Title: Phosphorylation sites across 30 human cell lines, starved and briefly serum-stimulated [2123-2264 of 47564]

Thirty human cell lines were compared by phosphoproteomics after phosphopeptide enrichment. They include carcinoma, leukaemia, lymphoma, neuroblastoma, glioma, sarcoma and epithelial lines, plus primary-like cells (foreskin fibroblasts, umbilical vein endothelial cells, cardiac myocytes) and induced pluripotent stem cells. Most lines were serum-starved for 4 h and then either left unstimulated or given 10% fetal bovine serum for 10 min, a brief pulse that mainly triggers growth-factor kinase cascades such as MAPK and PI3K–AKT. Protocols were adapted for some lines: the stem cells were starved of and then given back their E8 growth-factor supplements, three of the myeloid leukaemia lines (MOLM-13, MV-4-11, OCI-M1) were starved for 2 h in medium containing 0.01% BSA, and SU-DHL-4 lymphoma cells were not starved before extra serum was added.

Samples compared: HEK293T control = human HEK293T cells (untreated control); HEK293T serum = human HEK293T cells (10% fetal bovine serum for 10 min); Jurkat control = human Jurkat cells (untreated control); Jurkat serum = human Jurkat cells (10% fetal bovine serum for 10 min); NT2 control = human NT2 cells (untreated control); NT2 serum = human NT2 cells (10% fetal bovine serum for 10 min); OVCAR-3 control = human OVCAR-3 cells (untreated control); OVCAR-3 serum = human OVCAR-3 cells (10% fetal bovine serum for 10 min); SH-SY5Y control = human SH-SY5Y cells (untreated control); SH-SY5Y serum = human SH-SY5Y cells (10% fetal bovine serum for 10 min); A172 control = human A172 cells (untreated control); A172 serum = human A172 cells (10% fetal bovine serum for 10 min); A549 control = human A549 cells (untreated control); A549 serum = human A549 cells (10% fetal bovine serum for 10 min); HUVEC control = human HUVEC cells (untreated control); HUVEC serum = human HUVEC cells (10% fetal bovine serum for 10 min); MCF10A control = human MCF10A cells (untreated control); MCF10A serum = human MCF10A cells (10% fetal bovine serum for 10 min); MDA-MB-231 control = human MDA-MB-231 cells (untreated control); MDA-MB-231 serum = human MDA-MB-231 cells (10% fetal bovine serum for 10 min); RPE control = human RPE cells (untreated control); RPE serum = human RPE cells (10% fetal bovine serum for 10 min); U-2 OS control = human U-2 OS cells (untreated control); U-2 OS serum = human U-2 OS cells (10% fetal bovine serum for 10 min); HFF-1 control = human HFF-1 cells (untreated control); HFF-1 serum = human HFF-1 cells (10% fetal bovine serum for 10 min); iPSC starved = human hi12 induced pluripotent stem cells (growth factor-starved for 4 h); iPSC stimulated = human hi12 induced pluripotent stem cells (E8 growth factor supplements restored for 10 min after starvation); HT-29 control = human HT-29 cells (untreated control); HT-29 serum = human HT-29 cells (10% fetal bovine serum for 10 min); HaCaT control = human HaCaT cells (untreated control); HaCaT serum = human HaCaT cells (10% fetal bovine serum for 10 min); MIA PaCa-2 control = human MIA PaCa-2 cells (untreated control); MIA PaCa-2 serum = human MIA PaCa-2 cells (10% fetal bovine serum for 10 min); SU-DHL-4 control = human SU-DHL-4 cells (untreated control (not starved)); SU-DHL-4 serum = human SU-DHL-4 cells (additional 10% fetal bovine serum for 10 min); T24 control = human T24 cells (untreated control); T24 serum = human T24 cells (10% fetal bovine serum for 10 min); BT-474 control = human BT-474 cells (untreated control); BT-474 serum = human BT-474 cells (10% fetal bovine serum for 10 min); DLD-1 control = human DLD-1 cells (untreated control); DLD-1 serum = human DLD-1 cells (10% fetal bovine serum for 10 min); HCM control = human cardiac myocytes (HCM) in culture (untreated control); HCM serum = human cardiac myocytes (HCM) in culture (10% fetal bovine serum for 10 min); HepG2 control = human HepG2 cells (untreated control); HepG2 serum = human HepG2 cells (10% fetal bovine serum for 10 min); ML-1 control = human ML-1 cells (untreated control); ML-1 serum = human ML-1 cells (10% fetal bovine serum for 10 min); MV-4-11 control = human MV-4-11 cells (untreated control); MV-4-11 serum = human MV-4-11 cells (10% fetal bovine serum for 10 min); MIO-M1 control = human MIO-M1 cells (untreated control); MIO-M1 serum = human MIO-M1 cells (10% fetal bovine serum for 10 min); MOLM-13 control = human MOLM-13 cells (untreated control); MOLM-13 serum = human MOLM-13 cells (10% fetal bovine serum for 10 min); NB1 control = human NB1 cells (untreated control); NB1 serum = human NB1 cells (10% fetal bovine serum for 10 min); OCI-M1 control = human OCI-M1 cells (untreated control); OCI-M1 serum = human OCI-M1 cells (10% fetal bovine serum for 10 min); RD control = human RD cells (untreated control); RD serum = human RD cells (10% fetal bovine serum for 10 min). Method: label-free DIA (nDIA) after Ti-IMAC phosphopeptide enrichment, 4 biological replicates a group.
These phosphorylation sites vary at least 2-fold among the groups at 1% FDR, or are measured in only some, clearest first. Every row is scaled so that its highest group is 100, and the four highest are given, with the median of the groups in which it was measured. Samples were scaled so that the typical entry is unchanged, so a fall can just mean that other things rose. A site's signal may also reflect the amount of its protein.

Gene,Residue,Protein id,Protein name,Levels
CCT8,S537,P50990,T-complex protein 1 subunit theta,"MCF10A control (100), MIA PaCa-2 serum (99), SU-DHL-4 control (71), SU-DHL-4 serum (64), median of 58 (14)"
PHIP,S674,Q8WWQ0,PH-interacting protein,"HCM serum (100), MIA PaCa-2 serum (79), BT-474 serum (75), MIO-M1 serum (73), median of 58 (23)"
GPRC5A,S301,Q8NFJ5,Retinoic acid-induced protein 3,"MDA-MB-231 serum (100), MIA PaCa-2 serum (96), MIA PaCa-2 control (90), MCF10A serum (86), median of 32 (20)"
RAB11FIP1,S202,Q6WKZ4,Rab11 family-interacting protein 1,"MOLM-13 serum (100), MOLM-13 control (97), SU-DHL-4 serum (90), U-2 OS serum (54), median of 54 (25)"
PLEKHA7,S986,Q6IQ23,Pleckstrin homology domain-containing family A member 7,"HaCaT control (100), BT-474 control (72), A549 control (70), HaCaT serum (66), median of 44 (18)"
MAP3K8,S141,P41279,Mitogen-activated protein kinase kinase kinase 8,"HT-29 serum (100), SU-DHL-4 control (99), HT-29 control (98), HepG2 control (88), median of 56 (15)"
AKNA,S1377,Q7Z591,Microtubule organization protein AKNA,"SU-DHL-4 control (100), SU-DHL-4 serum (83), Jurkat serum (17), Jurkat control (13), median of 32 (2)"
HCLS1,T308,P14317,Hematopoietic lineage cell-specific protein,"OCI-M1 serum (100), MOLM-13 control (60), OCI-M1 control (59), MOLM-13 serum (51), median of 16 (23)"
TNIK,S1021,Q9UKE5,TRAF2 and NCK-interacting protein kinase,"HCM control (100), OVCAR-3 control (72), OVCAR-3 serum (42), RPE serum (41), median of 38 (4)"
TMEM201,S529,Q5SNT2,Transmembrane protein 201,"MIO-M1 serum (100), OVCAR-3 serum (88), OCI-M1 serum (72), NB1 serum (70), median of 58 (18)"
LMO7,S1586,Q8WWI1,LIM domain only protein 7,"RPE control (100), HFF-1 serum (71), RPE serum (65), T24 control (46), median of 58 (5)"
TANC2,S1442,Q9HCD6,Protein TANC2,"MCF10A control (100), MCF10A serum (98), A549 control (97), A549 serum (86), median of 54 (17)"
WASHC2A,S704,Q641Q2,WASH complex subunit 2A,"A172 serum (100), A172 control (89), RPE serum (75), MCF10A serum (61), median of 60 (18)"
ANO8,S641,Q9HCE9,Anoctamin-8,"NB1 serum (100), NB1 control (96), BT-474 serum (63), SH-SY5Y serum (48), median of 52 (3)"
NUP98,S1028,P52948,Nuclear pore complex protein Nup98-Nup96,"HT-29 serum (100), SU-DHL-4 control (94), HT-29 control (89), SU-DHL-4 serum (87), median of 58 (6)"
CLNS1A,S195,P54105,Methylosome subunit pICln,"OVCAR-3 serum (100), OVCAR-3 control (74), HFF-1 serum (27), A172 serum (23), median of 60 (7)"
RBM34,S28,P42696,RNA-binding protein 34,"Jurkat serum (100), NT2 serum (78), Jurkat control (77), HEK293T serum (72), median of 60 (19)"
CDC37,S120,Q16543,Hsp90 co-chaperone Cdc37,"HCM control (100), HCM serum (67), HFF-1 control (39), MV-4-11 control (30), median of 56 (11)"
PPP1R13L,S113,Q8WUF5,RelA-associated inhibitor,"RPE serum (100), MCF10A serum (91), MDA-MB-231 control (68), T24 serum (66), median of 56 (15)"
RAP1GAP,S499,P47736,Rap1 GTPase-activating protein 1,"HT-29 control (100), HepG2 serum (77), A549 serum (76), ML-1 serum (72), median of 52 (15)"
MTOR,T1162,P42345,Serine/threonine-protein kinase mTOR,"OCI-M1 control (100), OCI-M1 serum (97), U-2 OS serum (60), U-2 OS control (38), median of 30 (7)"
PLCG1,Y1253,P19174,"1-phosphatidylinositol 4,5-bisphosphate phosphodiesterase gamma-1","HCM serum (100), HFF-1 serum (99), MCF10A serum (71), MIO-M1 serum (49), median of 42 (7)"
DTL,S490,Q9NZJ0,Denticleless protein homolog,"NT2 control (100), NT2 serum (70), NB1 control (58), iPSC stimulated (53), median of 48 (6)"
ATAD2,T1176,Q6PL18,ATPase family AAA domain-containing protein 2,"BT-474 control (100), BT-474 serum (100), DLD-1 serum (68), MOLM-13 serum (64), median of 36 (13)"
PPP1R3G,S86,B7ZBB8,Protein phosphatase 1 regulatory subunit 3G,"MOLM-13 serum (100), MOLM-13 control (97), MIO-M1 serum (75), HFF-1 control (67), median of 44 (7)"
GPRIN1,T60,Q7Z2K8,G protein-regulated inducer of neurite outgrowth 1,"NB1 control (100), NB1 serum (99), SH-SY5Y control (78), SH-SY5Y serum (68), median of 56 (7)"
RAB11FIP5,S209,Q9BXF6,Rab11 family-interacting protein 5,"HFF-1 control (100), RPE control (89), HFF-1 serum (76), RPE serum (63), median of 52 (10)"
BAIAP2,T340,Q9UQB8,BAR/IMD domain-containing adapter protein 2,"HaCaT serum (100), A172 serum (98), ML-1 control (96), ML-1 serum (93), median of 58 (41)"
SIPA1L1,S1149,O43166,Signal-induced proliferation-associated 1-like protein 1,"HFF-1 control (100), OVCAR-3 control (73), OVCAR-3 serum (58), HFF-1 serum (41), median of 56 (7)"
LAYN,S299,Q6UX15,Layilin,"HFF-1 control (100), HFF-1 serum (48), MIO-M1 serum (30), ML-1 serum (22), median of 30 (5)"
GAS2L1,S490,Q99501,GAS2-like protein 1,"HUVEC control (100), RPE control (84), MDA-MB-231 control (81), HFF-1 control (70), median of 52 (31)"
SSH2,S784,Q76I76,Protein phosphatase Slingshot homolog 2,"SU-DHL-4 control (100), SU-DHL-4 serum (80), MCF10A control (41), MCF10A serum (25), median of 46 (2)"
SLC15A4,S298,Q8N697,Solute carrier family 15 member 4,"HCM control (100), HCM serum (61), ML-1 control (20), ML-1 serum (17), median of 42 (3)"
CEP170,S1407,Q5SW79,Centrosomal protein of 170 kDa,"MIA PaCa-2 serum (100), RPE serum (80), MIA PaCa-2 control (56), A172 serum (53), median of 58 (10)"
BACH2,S409,Q9BYV9,Transcription regulator protein BACH2,"SU-DHL-4 control (100), SU-DHL-4 serum (82), NB1 serum (5), NB1 control (4), median of 34 (<1)"
RAB11FIP2,S227,Q7L804,Rab11 family-interacting protein 2,"HFF-1 control (100), HFF-1 serum (66), A172 serum (24), OVCAR-3 serum (24), median of 56 (6)"
NHEJ1,S287,Q9H9Q4,Non-homologous end-joining factor 1,"HCM control (100), HCM serum (99), HepG2 serum (15), HFF-1 serum (15), median of 42 (3)"
RGCC,S91,Q9H4X1,Regulator of cell cycle RGCC,"HFF-1 control (100), SU-DHL-4 control (47), SU-DHL-4 serum (37), OVCAR-3 control (32), median of 32 (4)"
TNRC18,S1579,O15417,Trinucleotide repeat-containing gene 18 protein,"MIA PaCa-2 control (100), HaCaT serum (81), MIA PaCa-2 serum (80), HaCaT control (76), median of 54 (14)"
LARP1,S1056,Q6PKG0,La-related protein 1,"ML-1 serum (100), MCF10A serum (98), MV-4-11 control (80), MV-4-11 serum (78), median of 58 (21)"
MKI67,S2420,P46013,Proliferation marker protein Ki-67,"HaCaT control (100), HaCaT serum (98), OVCAR-3 control (83), MIA PaCa-2 serum (83), median of 60 (34)"
GTF3C2,S167,Q8WUA4,General transcription factor 3C polypeptide 2,"HaCaT control (100), HT-29 serum (97), HT-29 control (96), SU-DHL-4 control (95), median of 52 (5)"
BAIAP3,S115,O94812,BAI1-associated protein 3,"HT-29 serum (100), HT-29 control (99), NT2 control (74), NT2 serum (64), median of 22 (17)"
PDLIM1,Y321,O00151,PDZ and LIM domain protein 1,"MOLM-13 control (100), HaCaT serum (83), MV-4-11 control (69), MV-4-11 serum (59), median of 34 (4)"
ARHGEF40,S997,Q8TER5,Rho guanine nucleotide exchange factor 40,"U-2 OS serum (100), ML-1 serum (77), RPE serum (71), HFF-1 serum (56), median of 38 (16)"
UBA1,S835,P22314,Ubiquitin-like modifier-activating enzyme 1,"ML-1 serum (100), MOLM-13 serum (97), MOLM-13 control (96), MIA PaCa-2 serum (87), median of 38 (39)"
MID1,S96,O15344,E3 ubiquitin-protein ligase Midline-1,"A549 control (100), A549 serum (94), HEK293T control (82), HEK293T serum (66), median of 44 (29)"
CUX1,S1237,P39880,Homeobox protein cut-like 1,"SU-DHL-4 control (100), SU-DHL-4 serum (76), Jurkat serum (52), Jurkat control (46), median of 58 (8)"
NHSL3,S31,Q9P206,NHS-like protein 3,"OVCAR-3 serum (100), RPE serum (72), OVCAR-3 control (56), RPE control (51), median of 34 (10)"
REPS1,S562,Q96D71,RalBP1-associated Eps domain-containing protein 1,"HaCaT serum (100), HaCaT control (81), SU-DHL-4 serum (76), SU-DHL-4 control (73), median of 58 (5)"
BAD,S134,Q92934,Bcl2-associated agonist of cell death,"SU-DHL-4 serum (100), MCF10A control (91), SU-DHL-4 control (83), MIO-M1 serum (55), median of 48 (5)"
SARM1,S548,Q6SZW1,NAD(+) hydrolase SARM1,"NB1 control (100), NB1 serum (97), RD control (26), RD serum (24), median of 32 (3)"
MAPK14,T180,Q16539,Mitogen-activated protein kinase 14,"MCF10A serum (100), ML-1 serum (95), HepG2 serum (83), HepG2 control (57), median of 56 (10)"
SREBF2,S117,Q12772,Sterol regulatory element-binding protein 2,"Jurkat control (100), Jurkat serum (95), iPSC stimulated (37), iPSC starved (35), median of 50 (8)"
LMO7,S988,Q8WWI1,LIM domain only protein 7,"HFF-1 control (100), HFF-1 serum (85), RPE control (47), RPE serum (35), median of 60 (1)"
MSL1,S205,Q68DK7,Male-specific lethal 1 homolog,"MV-4-11 serum (100), MV-4-11 control (95), MOLM-13 control (89), MOLM-13 serum (69), median of 60 (15)"
OCLN,S358,Q16625,Occludin,"MCF10A serum (100), HaCaT serum (66), iPSC stimulated (45), DLD-1 serum (42), median of 32 (4)"
MAP1B,S1260,P46821,Microtubule-associated protein 1B,"HCM serum (100), MIO-M1 serum (94), NB1 serum (63), HFF-1 serum (50), median of 36 (16)"
MARCKSL1,T148,P49006,MARCKS-related protein,"HT-29 serum (100), HT-29 control (95), SH-SY5Y control (56), SU-DHL-4 control (52), median of 48 (2)"
SRSF1,S234,Q07955,Serine/arginine-rich splicing factor 1,"SU-DHL-4 serum (100), SU-DHL-4 control (59), Jurkat control (42), SH-SY5Y control (39), median of 34 (7)"
SPAG9,T586,O60271,C-Jun-amino-terminal kinase-interacting protein 4,"HCM control (100), MIO-M1 control (42), HUVEC control (41), ML-1 control (40), median of 52 (8)"
LRFN1,S674,Q9P244,Leucine-rich repeat and fibronectin type III domain-containing protein 1,"HEK293T control (100), HEK293T serum (77), MIA PaCa-2 serum (72), A549 control (63), median of 26 (13)"
RXRA,S21,P19793,Retinoic acid receptor RXR-alpha,"MCF10A serum (100), MV-4-11 serum (69), BT-474 serum (63), MV-4-11 control (60), median of 56 (10)"
HLA-A,S356,P04439,"HLA class I histocompatibility antigen, A alpha chain","HCM control (100), HCM serum (74), A172 control (62), HUVEC control (53), median of 30 (23)"
CIC,S2155,Q96RK0,Protein capicua homolog,"RPE control (100), MIO-M1 control (96), MIO-M1 serum (91), RPE serum (86), median of 58 (44)"
TRIP12,S991,Q14669,E3 ubiquitin-protein ligase TRIP12,"MIA PaCa-2 control (100), Jurkat control (73), MIA PaCa-2 serum (65), OVCAR-3 control (45), median of 44 (10)"
SIPA1L3,T1387,O60292,Signal-induced proliferation-associated 1-like protein 3,"BT-474 control (100), RPE control (71), BT-474 serum (69), HT-29 control (52), median of 44 (11)"
MTCL1,S549,Q9Y4B5,Microtubule cross-linking factor 1,"HCM serum (100), HCM control (66), HFF-1 serum (56), MIA PaCa-2 serum (53), median of 48 (10)"
KTN1,S243,Q86UP2,Kinectin,"U-2 OS serum (100), U-2 OS control (92), OVCAR-3 serum (73), MDA-MB-231 serum (71), median of 56 (26)"
GRB7,S368,Q14451,Growth factor receptor-bound protein 7,"BT-474 control (100), BT-474 serum (90), HT-29 serum (19), HT-29 control (19), median of 28 (4)"
FOXP4,S448,Q8IVH2,Forkhead box protein P4,"Jurkat serum (100), Jurkat control (88), MOLM-13 control (67), MOLM-13 serum (61), median of 40 (5)"
CEND1,S87,Q8N111,Cell cycle exit and neuronal differentiation protein 1,"NB1 serum (100), NB1 control (94), ML-1 serum (51), ML-1 control (45), median of 22 (7)"
PPP1R18,S490,Q6NYC8,Phostensin,"HFF-1 serum (100), HCM serum (66), RPE serum (22), MIO-M1 serum (21), median of 54 (2)"
MYO18A,S35,Q92614,Unconventional myosin-XVIIIa,"A549 control (100), MIA PaCa-2 control (95), RPE control (89), MIA PaCa-2 serum (84), median of 48 (13)"
ARHGDIB,S44,P52566,Rho GDP-dissociation inhibitor 2,"MOLM-13 serum (100), MOLM-13 control (83), Jurkat serum (41), SU-DHL-4 serum (40), median of 20 (3)"
RAI1,S1226,Q7Z5J4,Retinoic acid-induced protein 1,"MDA-MB-231 serum (100), OVCAR-3 control (80), OVCAR-3 serum (76), SH-SY5Y serum (70), median of 30 (16)"
NAV1,S90,Q8NEY1,Neuron navigator 1,"NB1 control (100), HFF-1 control (99), RD control (81), NB1 serum (79), median of 44 (30)"
PKD2,S166,Q13563,Polycystin-2,"HCM serum (100), RPE serum (88), MIO-M1 serum (86), HFF-1 serum (83), median of 52 (7)"
RPS6KB1,S441,P23443,Ribosomal protein S6 kinase beta-1,"BT-474 serum (100), BT-474 control (49), NB1 serum (32), U-2 OS serum (22), median of 48 (2)"
CUX1,S1321,P39880,Homeobox protein cut-like 1,"SU-DHL-4 serum (100), SU-DHL-4 control (98), SH-SY5Y serum (36), SH-SY5Y control (33), median of 52 (5)"
PEAK1,S779,Q9H792,Inactive tyrosine-protein kinase PEAK1,"HFF-1 serum (100), HUVEC serum (87), HUVEC control (84), U-2 OS serum (53), median of 60 (11)"
ASAP2,S822,O43150,"Arf-GAP with SH3 domain, ANK repeat and PH domain-containing protein 2","HFF-1 serum (100), HUVEC control (94), BT-474 serum (87), MCF10A control (87), median of 34 (26)"
SBF1,T1138,O95248,Myotubularin-related protein 5,"HFF-1 control (100), HFF-1 serum (81), HCM control (75), HCM serum (63), median of 60 (14)"
SPICE1,S548,Q8N0Z3,Spindle and centriole-associated protein 1,"OVCAR-3 control (100), iPSC starved (72), iPSC stimulated (66), HEK293T control (63), median of 52 (30)"
DOCK1,T1637,Q14185,Dedicator of cytokinesis protein 1,"HFF-1 serum (100), HCM control (87), HCM serum (84), HFF-1 control (59), median of 40 (6)"
AKT1,S473,P31749,RAC-alpha serine/threonine-protein kinase,"HFF-1 serum (100), MIO-M1 serum (76), A172 serum (66), HCM serum (52), median of 38 (4)"
GAB2,S264,Q9UQC2,GRB2-associated-binding protein 2,"A172 serum (100), NB1 serum (66), NB1 control (63), SH-SY5Y serum (59), median of 52 (5)"
SRSF9,S216,Q13242,Serine/arginine-rich splicing factor 9,"NT2 serum (100), HEK293T serum (91), HEK293T control (70), NT2 control (67), median of 60 (27)"
SLC38A2,S55,Q96QD8,Sodium-coupled neutral amino acid symporter 2,"HepG2 control (100), iPSC stimulated (95), HepG2 serum (84), RD serum (72), median of 34 (5)"
SH3RF1,S304,Q7Z6J0,E3 ubiquitin-protein ligase SH3RF1,"HCM serum (100), HCM control (77), RPE control (70), RPE serum (69), median of 58 (20)"
LMO7,S1197,Q8WWI1,LIM domain only protein 7,"HFF-1 serum (100), HFF-1 control (40), RPE serum (29), RPE control (23), median of 52 (5)"
YBX1,S314,P67809,Y-box-binding protein 1,"Jurkat control (100), MIA PaCa-2 serum (92), MIA PaCa-2 control (86), SU-DHL-4 serum (58), median of 40 (6)"
KAZN,S346,Q674X7,Kazrin,"ML-1 serum (100), MIO-M1 serum (55), ML-1 control (40), HepG2 serum (28), median of 26 (7)"
KALRN,T1913,O60229,Kalirin,"HepG2 control (100), HepG2 serum (89), ML-1 control (81), ML-1 serum (53), median of 38 (3)"
PHF3,S1758,Q92576,PHD finger protein 3,"SU-DHL-4 control (100), SU-DHL-4 serum (99), MIO-M1 serum (88), MDA-MB-231 serum (67), median of 52 (5)"
FMN2,S482,Q9NZ56,Formin-2,"HFF-1 control (100), HFF-1 serum (36), RPE control (22), A172 control (19), median of 24 (3)"
WDFY3,S3335,Q8IZQ1,WD repeat and FYVE domain-containing protein 3,"HUVEC serum (100), HUVEC control (95), iPSC stimulated (33), RPE serum (33), median of 56 (8)"
CHAMP1,S572,Q96JM3,Chromosome alignment-maintaining phosphoprotein 1,"NT2 control (100), T24 control (57), SU-DHL-4 control (53), NT2 serum (51), median of 32 (9)"
CROCC,S1460,Q5TZA2,Rootletin,"SH-SY5Y control (100), SH-SY5Y serum (85), NT2 control (85), NT2 serum (70), median of 56 (12)"
TNKS1BP1,S1004,Q9C0C2,182 kDa tankyrase-1-binding protein,"HaCaT control (100), MCF10A control (65), HFF-1 control (59), HT-29 control (58), median of 52 (2)"
RAB11FIP5,S367,Q9BXF6,Rab11 family-interacting protein 5,"HFF-1 control (100), HCM control (61), HCM serum (47), MDA-MB-231 control (37), median of 48 (6)"
PPP1R13L,S158,Q8WUF5,RelA-associated inhibitor,"HaCaT control (100), RPE control (61), OVCAR-3 control (40), HT-29 control (40), median of 46 (10)"
BCLAF1,S177,Q9NYF8,Bcl-2-associated transcription factor 1,"SU-DHL-4 control (100), HaCaT control (99), SU-DHL-4 serum (99), HEK293T control (94), median of 60 (1)"
RPS20,T76,P60866,Small ribosomal subunit protein uS10,"SH-SY5Y control (100), OVCAR-3 control (78), NB1 serum (66), MOLM-13 control (59), median of 42 (16)"
RCOR2,S63,Q8IZ40,REST corepressor 2,"NT2 control (100), NT2 serum (97), iPSC stimulated (93), iPSC starved (88), median of 44 (4)"
CPOX,S416,P36551,"Oxygen-dependent coproporphyrinogen-III oxidase, mitochondrial","DLD-1 control (100), U-2 OS control (59), HUVEC control (52), DLD-1 serum (51), median of 46 (10)"
RPS6KB1,S452,P23443,Ribosomal protein S6 kinase beta-1,"BT-474 control (100), BT-474 serum (89), A172 serum (77), U-2 OS serum (66), median of 58 (12)"
AFF1,S588,P51825,AF4/FMR2 family member 1,"HT-29 serum (100), HT-29 control (93), T24 serum (57), T24 control (57), median of 58 (4)"
PPP1R16A,S433,Q96I34,Protein phosphatase 1 regulatory subunit 16A,"ML-1 serum (100), ML-1 control (59), RPE serum (47), HepG2 serum (40), median of 38 (10)"
KIDINS220,S1633,Q9ULH0,Kinase D-interacting substrate of 220 kDa,"NB1 serum (100), NB1 control (60), MIA PaCa-2 serum (52), iPSC starved (51), median of 28 (6)"
FLYWCH1,S503,Q4VC44,FLYWCH-type zinc finger-containing protein 1,"T24 control (100), T24 serum (60), MIO-M1 control (37), OCI-M1 control (33), median of 44 (8)"
CHAMP1,S264,Q96JM3,Chromosome alignment-maintaining phosphoprotein 1,"SU-DHL-4 serum (100), SU-DHL-4 control (83), MOLM-13 serum (49), MOLM-13 control (48), median of 30 (12)"
WDHD1,S958,O75717,WD repeat and HMG-box DNA-binding protein 1,"SU-DHL-4 control (100), SU-DHL-4 serum (87), HaCaT control (86), NT2 control (52), median of 46 (7)"
MATR3,S604,P43243,Matrin-3,"SU-DHL-4 control (100), SU-DHL-4 serum (69), NT2 control (37), SH-SY5Y control (29), median of 52 (3)"
RRP9,S475,O43818,U3 small nucleolar RNA-interacting protein 2,"OCI-M1 control (100), OCI-M1 serum (35), Jurkat control (17), Jurkat serum (13), median of 26 (4)"
HNRNPA1,S338,P09651,Heterogeneous nuclear ribonucleoprotein A1,"OCI-M1 control (100), OVCAR-3 control (91), OCI-M1 serum (91), HEK293T control (90), median of 50 (42)"
FAM110C,S241,Q1W6H9,Protein FAM110C,"HT-29 serum (100), HT-29 control (91), MCF10A control (71), HaCaT serum (59), median of 16 (29)"
KIAA1217,T345,Q5T5P2,Sickle tail protein homolog,"MCF10A control (100), MCF10A serum (68), HT-29 control (30), HCM control (26), median of 48 (9)"
ZNF704,S294,Q6ZNC4,Zinc finger protein 704,"BT-474 serum (100), BT-474 control (98), SH-SY5Y serum (57), SH-SY5Y control (53), median of 28 (10)"
DOCK4,T1899,Q8N1I0,Dedicator of cytokinesis protein 4,"HUVEC control (100), HUVEC serum (97), ML-1 serum (41), ML-1 control (36), median of 48 (6)"
ANKRD50,S1352,Q9ULJ7,Ankyrin repeat domain-containing protein 50,"HUVEC serum (100), HCM control (86), MCF10A serum (68), HT-29 control (66), median of 44 (9)"
TNS1,S806,Q9HBL0,Tensin-1,"HCM control (100), HFF-1 control (100), RPE control (91), HFF-1 serum (70), median of 32 (5)"
PITPNM3,S907,Q9BZ71,Membrane-associated phosphatidylinositol transfer protein 3,"MCF10A serum (100), HaCaT serum (70), MCF10A control (68), RPE serum (63), median of 40 (8)"
ZNF335,S976,Q9H4Z2,Zinc finger protein 335,"Jurkat control (100), T24 control (72), HaCaT serum (71), SH-SY5Y control (70), median of 48 (8)"
NPRL3,S538,Q12980,GATOR1 complex protein NPRL3,"SU-DHL-4 control (100), SU-DHL-4 serum (81), HUVEC serum (27), HUVEC control (26), median of 50 (5)"
ERC1,S17,Q8IUD2,ELKS/Rab6-interacting/CAST family member 1,"T24 control (100), T24 serum (69), OVCAR-3 control (69), HaCaT control (66), median of 52 (3)"
KLC2,S615,Q9H0B6,Kinesin light chain 2,"MDA-MB-231 serum (100), NB1 serum (89), MIO-M1 serum (73), RPE serum (61), median of 52 (18)"
COBLL1,S947,Q53SF7,Cordon-bleu protein-like 1,"MCF10A control (100), MCF10A serum (98), HaCaT serum (95), HaCaT control (89), median of 52 (10)"
MYLK,S947,Q15746,"Myosin light chain kinase, smooth muscle","HFF-1 control (100), HFF-1 serum (96), RPE control (64), RPE serum (47), median of 36 (2)"
MKI67,T2406,P46013,Proliferation marker protein Ki-67,"HaCaT control (100), HaCaT serum (94), T24 control (91), DLD-1 control (73), median of 56 (28)"
CEP164,S201,Q9UPV0,Centrosomal protein of 164 kDa,"NB1 control (100), NB1 serum (94), SH-SY5Y control (90), SH-SY5Y serum (72), median of 40 (18)"
TLN1,S425,Q9Y490,Talin-1,"U-2 OS serum (100), U-2 OS control (64), Jurkat serum (40), MDA-MB-231 serum (40), median of 50 (4)"
PRKCE,T710,Q02156,Protein kinase C epsilon type,"NB1 control (100), NB1 serum (68), HUVEC serum (53), HUVEC control (46), median of 50 (4)"
DDX42,S754,Q86XP3,ATP-dependent RNA helicase DDX42,"U-2 OS serum (100), RPE serum (75), iPSC stimulated (73), MCF10A serum (72), median of 56 (33)"
HECW2,S852,Q9P2P5,E3 ubiquitin-protein ligase HECW2,"HUVEC serum (100), HFF-1 serum (92), HCM serum (74), HUVEC control (63), median of 38 (16)"
RB1,T826,P06400,Retinoblastoma-associated protein,"Jurkat serum (100), MDA-MB-231 control (93), MDA-MB-231 serum (87), Jurkat control (83), median of 60 (28)"
JPH1,S452,Q9HDC5,Junctophilin-1,"iPSC starved (100), iPSC stimulated (97), HEK293T control (49), Jurkat serum (47), median of 48 (18)"
JPH1,T448,Q9HDC5,Junctophilin-1,"iPSC starved (100), iPSC stimulated (97), HEK293T control (49), Jurkat serum (47), median of 48 (18)"
TRAPPC12,S184,Q8WVT3,Trafficking protein particle complex subunit 12,"MIA PaCa-2 serum (100), Jurkat control (81), Jurkat serum (68), MIA PaCa-2 control (58), median of 54 (6)"
PWWP2B,S84,Q6NUJ5,PWWP domain-containing protein 2B,"MV-4-11 control (100), MV-4-11 serum (94), NB1 control (90), HT-29 serum (64), median of 32 (24)"
MGA,S2963,Q8IWI9,MAX gene-associated protein,"HEK293T serum (100), HEK293T control (96), SH-SY5Y serum (90), SH-SY5Y control (90), median of 54 (31)"
GPSM2,T418,P81274,G-protein-signaling modulator 2,"MDA-MB-231 control (100), DLD-1 control (71), MDA-MB-231 serum (57), MIO-M1 control (56), median of 48 (19)"